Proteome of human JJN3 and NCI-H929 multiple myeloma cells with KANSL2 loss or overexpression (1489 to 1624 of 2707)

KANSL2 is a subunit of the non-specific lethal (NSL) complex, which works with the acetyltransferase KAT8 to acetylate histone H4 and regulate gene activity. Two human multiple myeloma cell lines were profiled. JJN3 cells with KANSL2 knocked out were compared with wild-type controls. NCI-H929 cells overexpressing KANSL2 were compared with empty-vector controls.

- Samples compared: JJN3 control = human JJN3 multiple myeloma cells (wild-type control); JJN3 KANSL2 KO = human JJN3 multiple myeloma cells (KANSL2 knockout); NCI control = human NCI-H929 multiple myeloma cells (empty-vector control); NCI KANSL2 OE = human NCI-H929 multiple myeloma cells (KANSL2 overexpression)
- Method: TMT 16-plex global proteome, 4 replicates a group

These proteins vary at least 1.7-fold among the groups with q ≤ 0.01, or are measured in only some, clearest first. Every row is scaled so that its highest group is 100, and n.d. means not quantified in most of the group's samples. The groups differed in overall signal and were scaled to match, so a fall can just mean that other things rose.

Gene name	JJN3 control	JJN3 KANSL2 KO	NCI control	NCI KANSL2 OE
NAPB	90	100	46	49
DUT	94	100	47	53
MANBA	100	98	51	49
ANKRD10	73	100	49	44
ARHGAP1	92	100	53	51
ANGEL2	49	46	100	98
BLM	100	92	50	57
PLCD1	57	44	100	91
INSIG1	69	100	27	35
CCDC112	77	100	37	28
ARMC6	83	100	50	55
ANKHD1	51	56	96	100
TGFBI	65	39	98	100
UFSP2	53	51	100	94
TSHR	73	100	41	29
HAX1	52	51	100	100
C16orf86	100	84	46	42
SH2D3C	49	53	100	84
ADAM23	88	100	43	45
TSPAN3	43	65	96	100
CXADR	90	100	50	53
NEDD4L	100	100	56	51
ADCY7	100	88	47	45
MTERF2	39	36	90	100
NAGK	44	57	91	100
SDR39U1	100	92	49	48
UBE2L6	100	75	51	45
MPND	62	43	100	94
TACC1	76	100	50	52
TMEM63A	51	49	100	94
CPEB3	44	49	100	96
RNF166	100	79	49	47
LRIG2	82	100	49	47
EPHB2	55	100	58	48
HMGN1	86	100	50	45
MRM2	100	89	49	53
FBXW4	50	46	100	94
NMNAT3	49	47	100	98
TWSG1	91	100	46	44
HSPA1B/HSPA1A	79	100	50	51
WDR73	51	48	86	100
MELTF	50	47	100	90
DIPK1A	51	51	100	99
H1-4	100	100	56	29
TOP2A	100	86	47	47
POLQ	50	41	94	100
TESC	93	100	49	53
PPOX	52	52	99	100
ACBD7	41	50	100	97
DPH5	100	85	48	51
FLOT1	58	49	100	90
ETV6	97	100	52	51
DHX29	52	53	94	100
MME	56	100	44	45
RAB5IF	48	50	92	100
NIPSNAP1	52	42	100	87
CETN2	58	49	94	100
MIF4GD	100	91	54	51
SLC1A3	90	100	40	39
WIPI2	100	85	49	47
XYLT1	47	47	100	93
FBH1	50	49	99	100
ZDHHC16	48	47	98	100
RPA3	100	100	54	50
KIAA1143	100	94	46	48
SLC38A1	48	52	77	100
SPECC1	87	100	56	51
STAT5B/STAT5A	100	75	51	52
RAD54B	100	73	44	50
ABCD3	100	81	51	54
ZNFX1	86	100	56	50
CTSH	37	42	91	100
PACC1	44	44	80	100
YWHAH	84	100	44	46
TMX1	99	100	51	47
CLEC11A	69	37	95	100
SMPD1	50	49	100	97
NISCH	87	100	52	52
NPHP4	38	35	86	100
HMG20B	100	96	54	51
ZBTB38	49	52	100	99
ADM2	41	43	100	96
CAT	58	51	100	89
NSFL1C	88	100	49	53
SMYD4	100	86	44	51
PDE6D	55	46	100	96
SPATA2L	96	100	48	45
CAV1	42	52	100	98
SUCO	50	53	100	90
PGM3	50	55	94	100
PRPSAP2	95	100	56	49
FAM98C	68	48	98	100
RPL17	100	93	45	40
CTNNAL1	88	100	48	49
TRAM1	48	67	92	100
YRDC	87	100	49	56
RGN	100	37	78	79
RCE1	100	90	38	46
GUK1	53	53	99	100
ELP4	100	99	52	54
VOPP1	59	100	35	41
MAX	76	100	49	50
C1orf52	89	100	50	58
SHFL	57	47	100	90
MBIP	97	100	48	51
JADE3	93	100	46	46
GSPT2	49	51	100	91
HCLS1	91	100	55	49
APLF	48	47	100	98
F8	100	36	64	66
NCDN	86	100	51	51
ZNF131	99	100	47	49
SLC7A11	41	42	81	100
CEP162	69	43	100	100
C1GALT1	82	100	50	57
SPCS1	46	53	98	100
PHYH	61	44	100	90
GNL2	50	64	93	100
WASF3	42	44	98	100
DOHH	54	53	97	100
CEP131	52	48	100	96
SLC5A6	94	100	50	57
MPI	84	100	54	47
PSME3	78	100	45	50
C16orf87	86	100	49	49
OGDHL	47	46	100	99
FOXP4	98	100	54	47
RER1	45	46	89	100
GSR	50	46	100	98
SLC38A9	51	48	89	100
FCMR	35	42	100	91
PSMB10	100	100	56	53
RHOBTB3	100	91	47	42
GIGYF1	51	54	100	90
TNFAIP8	91	100	49	55
CENPX	100	96	43	51